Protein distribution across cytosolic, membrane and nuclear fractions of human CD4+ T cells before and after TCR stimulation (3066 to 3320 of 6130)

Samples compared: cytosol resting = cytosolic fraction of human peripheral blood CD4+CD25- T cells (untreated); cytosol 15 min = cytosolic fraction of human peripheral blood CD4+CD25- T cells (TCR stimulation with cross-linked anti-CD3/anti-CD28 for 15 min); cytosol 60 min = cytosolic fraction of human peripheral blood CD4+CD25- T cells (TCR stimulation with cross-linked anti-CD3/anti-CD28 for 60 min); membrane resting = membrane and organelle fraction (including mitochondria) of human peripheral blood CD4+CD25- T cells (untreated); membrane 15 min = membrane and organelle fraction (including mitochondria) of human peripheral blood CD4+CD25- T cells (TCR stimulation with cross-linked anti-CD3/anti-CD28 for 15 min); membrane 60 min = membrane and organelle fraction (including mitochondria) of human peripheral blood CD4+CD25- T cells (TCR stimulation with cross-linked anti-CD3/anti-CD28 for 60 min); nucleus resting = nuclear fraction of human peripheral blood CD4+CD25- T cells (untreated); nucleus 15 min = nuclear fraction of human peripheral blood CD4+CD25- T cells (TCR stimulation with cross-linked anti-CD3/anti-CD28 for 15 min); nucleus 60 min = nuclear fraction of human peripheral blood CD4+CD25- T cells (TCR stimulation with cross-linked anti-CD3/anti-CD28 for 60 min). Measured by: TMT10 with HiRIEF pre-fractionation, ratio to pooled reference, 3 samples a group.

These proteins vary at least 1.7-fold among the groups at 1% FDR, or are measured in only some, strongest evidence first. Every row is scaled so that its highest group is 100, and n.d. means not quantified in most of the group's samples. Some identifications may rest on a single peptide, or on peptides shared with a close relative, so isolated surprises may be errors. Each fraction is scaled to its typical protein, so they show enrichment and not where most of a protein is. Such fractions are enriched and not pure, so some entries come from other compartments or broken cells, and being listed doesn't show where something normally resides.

gene	description	cytosol resting	cytosol 15 min	cytosol 60 min	membrane resting	membrane 15 min	membrane 60 min	nucleus resting	nucleus 15 min	nucleus 60 min
SORBS3	Vinexin	100	98	98	37	38	35	34	30	41
RAB35	Ras-related protein Rab-35	31	29	33	100	91	100	45	40	33
HAX1	HCLS1-associated protein X-1	20	19	17	75	85	100	27	33	25
TXN	Thioredoxin	97	100	99	27	27	21	19	17	31
TPM4	tropomyosin 4	95	100	96	37	39	31	40	34	39
TMEM161A	transmembrane protein 161A	31	30	29	96	88	100	42	40	29
STX16	Syntaxin-16	26	26	22	100	80	92	42	46	38
RAP2B	Ras-related protein Rap-2b	29	30	30	89	83	100	36	42	35
ATP6V0D1	V-type proton ATPase subunit d 1	27	25	24	88	83	100	50	48	56
TIGAR	Fructose-2,6-bisphosphatase TIGAR	90	100	76	25	18	19	31	31	43
PLEKHA2	Pleckstrin homology domain-containing family A member 2	94	88	100	37	35	28	31	32	37
FASTKD2	FAST kinase domain-containing protein 2, mitochondrial	26	26	26	89	82	100	38	39	27
TYW1	S-adenosyl-L-methionine-dependent tRNA 4-demethylwyosine synthase TYW1	25	32	26	88	93	100	47	48	64
RPP25	Ribonuclease P protein subunit p25	26	26	24	63	61	58	100	86	83
NPTN	Neuroplastin	30	27	27	95	90	100	51	52	41
FBXW11	F-box/WD repeat-containing protein 11	23	25	27	35	37	38	75	65	100
ARPP19	cAMP-regulated phosphoprotein 19	94	89	100	37	40	34	27	26	32
MRPL23	Large ribosomal subunit protein uL23m	20	15	17	91	84	100	61	63	76
AREL1	apoptosis resistant E3 ubiquitin protein ligase 1	13	18	20	100	93	91	32	55	31
GRHPR	Glyoxylate reductase/hydroxypyruvate reductase	97	100	95	61	62	58	30	31	33
ATP6V1E1	V-type proton ATPase subunit E 1	97	100	97	38	38	34	35	32	41
NDUFC2	NADH dehydrogenase [ubiquinone] 1 subunit C2	21	23	23	84	89	100	33	40	29
MYLK	Myosin light chain kinase, smooth muscle	95	100	94	21	26	17	16	15	19
TNFRSF14	tumor necrosis factor receptor superfamily member 14	32	33	40	93	87	100	31	33	23
SLC25A4	ADP/ATP translocase 1	21	16	19	83	84	100	44	43	35
ZC3H6	zinc finger CCCH-type containing 6	26	21	26	53	53	57	89	93	100
AAK1	AP2 associated kinase 1	95	96	100	37	38	32	25	24	20
EIF2B5	eukaryotic translation initiation factor 2B subunit epsilon	98	95	100	27	30	21	24	21	35
MRPL14	Large ribosomal subunit protein uL14m	20	20	19	85	90	100	45	47	37
S100A8	Protein S100-A8	8	8	9	7	7	9	16	15	100
MLLT1	Protein ENL	18	17	19	42	44	41	68	60	100
COMMD10	COMM domain containing 10	98	95	100	32	32	31	26	17	15
CHD3	chromodomain helicase DNA binding protein 3	27	29	23	63	65	70	100	80	86
MIEN1	Migration and invasion enhancer 1	94	100	93	53	50	49	26	27	25
MIOS	GATOR2 complex protein MIOS	27	29	30	37	36	39	78	83	100
ARF6	ADP-ribosylation factor 6	100	96	89	70	68	72	31	36	33
HAGH	Hydroxyacylglutathione hydrolase, mitochondrial	100	96	95	51	51	42	24	25	22
TXLNG	Gamma-taxilin	91	100	91	40	41	37	32	28	33
IKZF1	IKAROS family zinc finger 1	12	12	13	19	19	23	57	100	86
MPDU1	mannose-P-dolichol utilization defect 1	16	20	18	92	77	100	66	70	69
TMEM175	Endosomal/lysosomal proton channel TMEM175	16	17	17	94	73	100	46	44	70
CD2AP	CD2-associated protein	99	100	100	45	43	38	32	32	35
HACE1	E3 ubiquitin-protein ligase HACE1	98	99	100	36	31	28	30	35	32
RPS14	Small ribosomal subunit protein uS11	97	100	97	35	33	32	36	32	41
AMPD2	AMP deaminase 2	100	100	97	42	41	38	40	38	43
RETSAT	All-trans-retinol 13,14-reductase	22	19	21	84	83	100	39	43	39
ARL6IP6	ADP-ribosylation factor-like protein 6-interacting protein 6	17	17	17	96	98	100	44	44	40
CERS5	ceramide synthase 5	17	15	15	89	80	100	82	51	73
TRIP4	Activating signal cointegrator 1	94	100	95	44	44	42	32	39	36
ABCB1	ATP-dependent translocase ABCB1	26	25	25	92	95	100	49	51	40
COPB1	Coatomer subunit beta	97	99	100	48	48	45	31	30	32
UROD	Uroporphyrinogen decarboxylase	98	100	95	35	34	31	23	25	28
TESPA1	Protein TESPA1	22	25	26	100	97	88	50	45	26
TMEM30A	Cell cycle control protein 50A	29	32	30	99	91	100	54	49	53
FCMR	Immunoglobulin mu Fc receptor	28	26	30	92	91	100	62	64	68
AGFG1	Arf-GAP domain and FG repeat-containing protein 1	95	95	100	52	48	44	34	29	38
PDK3	[Pyruvate dehydrogenase (acetyl-transferring)] kinase isozyme 3, mitochondrial	29	28	30	87	85	100	70	63	71
CLINT1	Clathrin interactor 1	60	50	53	94	97	100	35	38	25
RPS12	Small ribosomal subunit protein eS12	98	100	98	34	35	31	35	34	42
PPIP5K2	Inositol hexakisphosphate and diphosphoinositol-pentakisphosphate kinase 2	98	92	100	33	31	27	24	29	33
COPS4	COP9 signalosome complex subunit 4	95	93	100	48	46	42	32	32	33
SURF1	Surfeit locus protein 1	20	29	21	91	78	100	42	47	39
NKAP	NF-kappa-B-activating protein	24	25	23	36	36	39	79	72	100
MED27	Mediator of RNA polymerase II transcription subunit 27	26	21	27	49	47	50	83	89	100
NDUFS2	NADH dehydrogenase [ubiquinone] iron-sulfur protein 2, mitochondrial	27	26	26	95	89	100	44	43	37
CUX1	Homeobox protein cut-like 1	12	13	12	10	10	12	99	69	100
CMTM3	CKLF like MARVEL transmembrane domain containing 3	17	16	17	90	85	100	31	28	16
NUDCD1	NudC domain-containing protein 1	91	95	100	61	61	59	34	38	37
BAD	Bcl2-associated agonist of cell death	23	25	24	94	92	100	42	42	31
BIN2	Bridging integrator 2	100	98	93	41	37	34	26	27	30
RNASEH2C	Ribonuclease H2 subunit C	99	100	97	66	60	64	31	35	28
GLTP	Glycolipid transfer protein	99	100	91	29	27	22	26	18	34
AGAP2	Arf-GAP with GTPase, ANK repeat and PH domain-containing protein 2	92	90	100	37	36	31	32	34	38
SLC25A51	Mitochondrial nicotinamide adenine dinucleotide transporter SLC25A51	17	18	18	86	73	100	36	36	27
STAMBP	STAM-binding protein	100	100	99	46	45	44	35	35	40
ABCF1	ATP-binding cassette sub-family F member 1	98	100	100	39	37	33	59	56	77
C6orf47	Uncharacterized protein C6orf47	17	14	18	80	74	100	37	40	24
ILK	Scaffold protein ILK	93	92	100	36	34	29	29	28	34
CUTA	Protein CutA	95	100	98	30	33	23	22	21	23
ARPC3	Actin-related protein 2/3 complex subunit 3	100	95	97	30	32	27	36	36	47
GLS	Glutaminase kidney isoform, mitochondrial	28	31	30	96	95	100	48	53	55
SERBP1	SERPINE1 mRNA-binding protein 1	98	100	98	36	34	29	30	30	23
ARPC4	Actin-related protein 2/3 complex subunit 4	95	100	91	29	29	25	34	35	48
SCCPDH	Saccharopine dehydrogenase-like oxidoreductase	19	20	21	100	92	96	63	64	57
CLCN7	chloride voltage-gated channel 7	19	23	18	83	94	100	41	44	39
TRMT2B	tRNA (uracil-5-)-methyltransferase homolog B	30	31	34	95	89	100	48	54	59
IRAK1	Interleukin-1 receptor-associated kinase 1	93	94	100	31	31	36	26	24	31
PAPSS1	Bifunctional 3'-phosphoadenosine 5'-phosphosulfate synthase 1	100	94	98	55	57	55	36	35	33
SLC12A6	Solute carrier family 12 member 6	26	25	27	88	83	100	46	46	42
PSMC6	proteasome 26S subunit, ATPase 6	98	100	100	51	50	47	34	37	40
VPS16	Vacuolar protein sorting-associated protein 16 homolog	100	93	95	46	46	42	31	29	38
RANGAP1	Ran GTPase-activating protein 1	46	46	45	26	25	25	89	75	100
PPIE	peptidylprolyl isomerase E	26	26	25	31	33	32	100	77	95
C1GALT1C1	C1GALT1-specific chaperone 1	20	19	20	95	88	100	48	45	57
EIF4EBP2	Eukaryotic translation initiation factor 4E-binding protein 2	100	91	81	26	26	20	23	15	27
KCMF1	E3 ubiquitin-protein ligase KCMF1	95	96	100	27	25	23	23	30	22
ARIH2	E3 ubiquitin-protein ligase ARIH2	92	89	100	40	42	40	33	31	39
TRMU	tRNA 5-methylaminomethyl-2-thiouridylate methyltransferase	24	25	24	93	86	100	52	56	54
HOOK1	Protein Hook homolog 1	96	100	96	33	36	30	32	29	40
SRRM1	Serine/arginine repetitive matrix protein 1	35	33	34	91	93	100	98	87	95
CD300A	CD300a molecule	30	29	34	89	84	100	59	57	58
SRSF8	Serine/arginine-rich splicing factor 8	22	22	19	61	68	74	98	86	100
RAB1A	Ras-related protein Rab-1A	35	36	39	97	91	100	40	42	38
CAP1	Adenylyl cyclase-associated protein 1	84	100	73	15	13	6	19	28	15
KYAT1	Kynurenine--oxoglutarate transaminase 1	65	100	76	28	23	20	27	27	28
EMD	Emerin	30	31	31	92	82	100	80	70	72
ASNA1	arsA arsenite transporter, ATP-binding, homolog 1 (bacterial)	98	100	97	50	47	46	32	32	35
ZFYVE26	Zinc finger FYVE domain-containing protein 26	93	100	92	41	36	33	33	35	42
STRIP1	Striatin-interacting protein 1	30	32	34	40	41	40	91	78	100
BICRAL	BRD4-interacting chromatin-remodeling complex-associated protein-like	25	30	26	39	48	47	87	81	100
TBCK	TBC domain-containing protein kinase-like protein	96	100	99	31	31	26	29	25	42
TMEM41A	Transmembrane protein 41A	29	33	32	94	87	100	32	40	25
FUT8	Alpha-(1,6)-fucosyltransferase	25	24	26	87	94	100	42	44	50
ZNF318	Zinc finger protein 318	21	20	22	29	30	32	72	88	100
NUDT15	Nucleotide triphosphate diphosphatase NUDT15	98	100	99	25	27	22	22	22	34
CD46	Membrane cofactor protein	22	30	27	66	64	73	86	65	100
VAC14	Protein VAC14 homolog	96	97	100	42	41	40	30	35	32
STAM2	Signal transducing adapter molecule 2	99	100	92	34	33	28	22	23	32
CLPP	ATP-dependent Clp protease proteolytic subunit, mitochondrial	29	34	31	100	91	91	45	47	44
MACO1	Macoilin	24	21	26	88	87	100	76	72	69
SPN	Leukosialin	28	30	29	91	93	100	64	50	56
TTC39B	tetratricopeptide repeat domain 39B	92	96	100	35	36	34	24	23	33
USP47	Ubiquitin carboxyl-terminal hydrolase 47	95	100	100	34	30	29	28	29	31
HEBP1	Heme-binding protein 1	88	90	99	100	96	98	42	41	23
COMMD6	COMM domain-containing protein 6	99	95	100	34	34	32	23	26	28
CTSB	Cathepsin B	99	100	98	44	41	48	28	29	39
ANAPC5	anaphase promoting complex subunit 5	51	55	47	28	26	26	83	74	100
WDR91	WD repeat-containing protein 91	98	100	95	53	51	51	30	32	28
PPP4R2	Serine/threonine-protein phosphatase 4 regulatory subunit 2	67	67	66	92	96	100	44	43	31
FBXL18	F-box/LRR-repeat protein 18	99	100	96	38	34	36	31	26	26
GATB	glutamyl-tRNA(Gln) amidotransferase, subunit B	23	23	24	97	87	100	48	50	50
CD99	CD99 antigen	26	26	27	100	83	94	46	56	46
NCBP2	Nuclear cap-binding protein subunit 2	24	23	25	56	52	61	86	90	100
TRAPPC8	trafficking protein particle complex 8	97	100	97	37	38	35	30	28	41
RRAS2	Ras-related protein R-Ras2	31	31	35	95	92	100	41	42	33
CCDC59	Thyroid transcription factor 1-associated protein 26	25	25	24	34	33	35	100	79	99
CD2	T-cell surface antigen CD2	29	30	33	89	82	100	49	49	40
PHC3	Polyhomeotic-like protein 3	20	20	21	26	24	25	78	76	100
GGT1	gamma-glutamyltransferase 1	26	26	28	97	86	100	51	48	37
METTL7A	methyltransferase like 7A	24	24	24	85	86	100	43	59	45
COQ5	2-methoxy-6-polyprenyl-1,4-benzoquinol methylase, mitochondrial	21	23	24	91	90	100	49	50	49
TXNDC12	Thioredoxin domain-containing protein 12	36	36	34	98	90	100	39	36	25
NAA25	N-alpha-acetyltransferase 25, NatB auxiliary subunit	96	95	100	28	28	23	30	29	34
NAP1L4	Nucleosome assembly protein 1-like 4	99	100	97	40	39	33	36	35	43
MTA3	metastasis associated 1 family member 3	17	16	19	29	28	35	77	77	100
HIBCH	3-hydroxyisobutyryl-CoA hydrolase, mitochondrial	27	31	28	95	94	100	34	39	27
CRTC3	CREB-regulated transcription coactivator 3	91	89	100	37	36	31	31	27	35
PRRC1	Protein PRRC1	93	100	93	53	46	47	31	33	34
UFD1	Ubiquitin recognition factor in ER-associated degradation protein 1	95	97	100	51	51	51	30	31	36
DHX37	Probable ATP-dependent RNA helicase DHX37	26	23	23	31	31	33	92	65	100
RPS29	ribosomal protein S29	94	100	100	37	35	32	25	26	32
SNRPB2	U2 small nuclear ribonucleoprotein B''	26	25	24	43	45	45	81	85	100
AP1M1	AP-1 complex subunit mu-1	96	97	100	56	51	51	36	36	42
SEMA4D	Semaphorin-4D	30	28	33	100	90	94	52	54	45
PSMB10	Proteasome subunit beta type-10	99	100	93	52	48	46	27	32	32
RNASET2	ribonuclease T2	100	99	93	51	51	60	32	29	33
CDKN2AIP	CDKN2A-interacting protein	25	27	27	59	58	64	88	81	100
UBE2I	SUMO-conjugating enzyme UBC9	97	100	95	36	37	31	38	35	47
TRAP1	Heat shock protein 75 kDa, mitochondrial	33	31	32	96	87	100	41	42	36
AP5M1	AP-5 complex subunit mu-1	100	100	95	34	31	29	23	31	30
SLC39A8	solute carrier family 39 member 8	25	22	22	100	94	98	39	37	33
PCBP1	Poly(rC)-binding protein 1	100	93	97	34	35	31	49	46	56
XPNPEP3	Xaa-Pro aminopeptidase 3	22	20	22	91	87	100	35	36	28
ALG1	Chitobiosyldiphosphodolichol beta-mannosyltransferase	30	27	26	100	92	100	43	46	35
TCP11L2	T-complex protein 11-like protein 2	100	99	95	27	29	23	25	24	36
TMEM208	Transmembrane protein 208	12	13	12	100	97	99	49	52	54
SPG7	SPG7, paraplegin matrix AAA peptidase subunit	30	27	29	93	86	100	48	48	50
CBR4	3-oxoacyl-[acyl-carrier-protein] reductase	28	28	28	91	89	100	37	39	28
CBX1	Chromobox protein homolog 1	30	28	30	71	72	74	99	94	100
MT-ND6	NADH-ubiquinone oxidoreductase chain 6	31	30	33	82	79	100	37	38	25
SNX16	sorting nexin 16	84	100	88	38	42	36	21	24	21
CD48	CD48 antigen	33	34	34	100	94	98	43	45	39
SIKE1	Suppressor of IKBKE 1	28	28	28	45	48	51	90	83	100
PACS1	Phosphofurin acidic cluster sorting protein 1	97	97	100	38	39	33	30	32	34
TMEM63A	Mechanosensitive cation channel TMEM63A	30	27	29	93	93	100	53	49	44
ACSL6	acyl-CoA synthetase long-chain family member 6	28	22	22	89	90	100	37	41	50
RPL23	Large ribosomal subunit protein uL14	100	99	99	36	33	32	35	34	41
DPM3	Dolichol-phosphate mannosyltransferase subunit 3	21	20	20	75	72	100	30	42	27
ISYNA1	Inositol-3-phosphate synthase 1	86	100	97	32	32	25	27	22	25
AP5B1	AP-5 complex subunit beta-1	96	93	100	34	31	28	16	22	31
GTPBP3	5-taurinomethyluridine-[tRNA] synthase subunit GTPB3, mitochondrial	22	21	23	97	100	87	42	41	33
ACOT2	acyl-CoA thioesterase 2	30	35	33	100	97	99	47	46	42
ITCH	E3 ubiquitin-protein ligase Itchy homolog	88	95	100	42	39	36	29	30	33
RAB11A	RAB11A, member RAS oncogene family	22	30	25	88	89	100	31	36	25
RSRC1	Serine/Arginine-related protein 53	25	25	27	43	46	46	93	92	100
CDK3	cyclin dependent kinase 3	100	83	94	28	30	24	29	25	32
CRTC2	CREB-regulated transcription coactivator 2	98	93	100	44	43	44	28	35	31
ASNS	Asparagine synthetase [glutamine-hydrolyzing]	100	100	94	28	31	19	24	28	32
PPCS	Phosphopantothenate--cysteine ligase	99	96	100	31	35	29	28	24	29
EMB	Embigin	30	33	33	100	91	94	52	52	50
HDDC3	Guanosine-3',5'-bis(diphosphate) 3'-pyrophosphohydrolase MESH1	97	100	97	31	33	28	31	33	44
LRRC59	Leucine-rich repeat-containing protein 59	33	34	35	87	83	89	95	89	100
ARFGAP3	ADP-ribosylation factor GTPase-activating protein 3	100	99	98	69	66	67	30	31	32
SRSF5	Serine/arginine-rich splicing factor 5	30	29	28	77	77	80	87	78	100
AHCY	Adenosylhomocysteinase	97	98	100	39	43	38	30	30	35
CHURC1-FNTB	CHURC1-FNTB readthrough	89	90	100	28	28	21	23	22	28
DOCK9	dedicator of cytokinesis 9	21	25	24	38	46	44	95	61	100
TRAF1	TNF receptor-associated factor 1	100	98	100	35	36	30	30	33	32
FBLL1	RNA 2'-O-methyltransferase FBLL1	34	35	27	13	14	14	56	57	100
TMC8	Transmembrane channel-like protein 8	33	27	32	85	91	100	44	47	41
NLRX1	NLR family member X1	26	29	27	86	79	100	41	40	23
AP4S1	AP-4 complex subunit sigma-1	98	95	100	32	31	27	28	27	36
CAMLG	Guided entry of tail-anchored proteins factor CAMLG	22	24	21	82	78	100	59	53	46
OSTC	Oligosaccharyltransferase complex subunit OSTC	12	12	14	87	79	100	42	40	42
RMDN2	Regulator of microtubule dynamics protein 2	20	21	18	93	96	100	47	53	47
VAMP4	Vesicle-associated membrane protein 4	14	13	14	96	92	100	61	50	57
RBCK1	RanBP-type and C3HC4-type zinc finger-containing protein 1	100	94	93	31	30	26	25	22	23
APOBR	apolipoprotein B receptor	29	28	29	95	92	100	39	40	30
CLU	Clusterin	32	32	29	25	27	20	63	52	100
IFIH1	interferon induced with helicase C domain 1	97	100	98	29	30	26	19	23	32
BRK1	Protein BRICK1	98	96	100	39	38	34	33	30	37
CAPZA1	F-actin-capping protein subunit alpha-1	100	98	98	34	34	29	36	35	44
CTBS	Di-N-acetylchitobiase	100	95	96	56	54	61	26	30	35
BPGM	Bisphosphoglycerate mutase	100	100	100	32	32	26	27	31	25
COPS7B	COP9 signalosome complex subunit 7b	97	97	100	55	55	51	38	31	35
PIN4	Peptidyl-prolyl cis-trans isomerase NIMA-interacting 4	97	100	94	50	52	50	28	30	28
CDK7	Cyclin-dependent kinase 7	26	27	27	38	37	40	78	72	100
TMEM245	Transmembrane protein 245	18	16	21	85	84	100	32	39	20
PRPSAP1	Phosphoribosyl pyrophosphate synthase-associated protein 1	100	97	90	30	28	27	35	35	54
SLC27A4	Long-chain fatty acid transport protein 4	24	28	25	91	94	100	49	48	46
TIMM13	Mitochondrial import inner membrane translocase subunit Tim13	14	15	15	85	80	100	53	51	49
XPO1	Exportin-1	100	98	95	59	59	58	36	35	35
MAPK13	Mitogen-activated protein kinase 13	91	86	100	35	33	30	25	29	33
ZBTB21	Zinc finger and BTB domain-containing protein 21	29	30	28	44	44	46	83	77	100
PRKCB	protein kinase C beta	94	100	97	22	18	12	13	17	14
PDAP1	28 kDa heat- and acid-stable phosphoprotein	100	98	95	46	47	43	32	31	41
DPH5	Diphthine methyl ester synthase	100	96	91	35	34	29	39	29	37
PHKA2	Phosphorylase b kinase regulatory subunit alpha, liver isoform	100	95	97	37	37	32	29	29	36
TNIP1	TNFAIP3-interacting protein 1	97	100	78	39	37	41	25	28	32
ZYX	Zyxin	98	100	97	35	33	30	34	32	42
TPK1	thiamin pyrophosphokinase 1	100	99	97	31	32	27	31	30	36
MED23	Mediator of RNA polymerase II transcription subunit 23	28	29	29	48	47	53	98	77	100
CCDC51	Mitochondrial potassium channel	31	33	27	87	83	100	40	46	44
CINP	Cyclin-dependent kinase 2-interacting protein	100	99	97	35	34	33	24	30	30
ZFP62	Zinc finger protein 62 homolog	15	19	17	31	29	31	100	94	89
ENSA	Alpha-endosulfine	97	96	100	35	34	30	27	25	31
SETX	Probable helicase senataxin	32	30	32	46	47	50	83	82	100
NSUN5	28S rRNA (cytosine-C(5))-methyltransferase	22	22	24	27	28	30	70	77	100
PRNP	Major prion protein	26	31	33	100	73	91	58	55	45
ESS2	Splicing factor ESS-2 homolog	23	22	24	40	41	40	86	79	100
HSF1	Heat shock factor protein 1	100	100	97	51	50	49	33	34	35
PTPN11	Tyrosine-protein phosphatase non-receptor type 11	97	95	100	36	36	30	25	28	27
COPS3	COP9 signalosome complex subunit 3	100	100	99	53	52	50	34	33	34
FKBP2	Peptidyl-prolyl cis-trans isomerase FKBP2	34	30	34	100	93	94	35	35	29
FBXO11	F-box protein 11	17	13	16	29	32	37	88	88	100
SCRIB	Protein scribble homolog	34	33	35	100	92	100	54	51	44
AKR7A2	Aflatoxin B1 aldehyde reductase member 2	99	100	99	43	44	41	29	28	31
ACTL6A	Actin-like protein 6A	29	30	30	31	32	32	85	90	100
TMEM120A	transmembrane protein 120A	22	14	18	91	96	100	38	39	20
SLC38A1	Sodium-coupled neutral amino acid symporter 1	23	24	26	91	86	100	62	54	59
BOLA2B	bolA family member 2B	93	100	94	29	32	23	25	25	29
TXNDC9	Thioredoxin domain-containing protein 9	100	97	95	28	27	23	19	20	23
CCNH	Cyclin-H	29	28	30	41	44	45	86	73	100
PSPC1	Paraspeckle component 1	27	27	27	49	51	52	83	74	100
MRPS34	Small ribosomal subunit protein mS34	34	32	31	88	82	100	49	47	42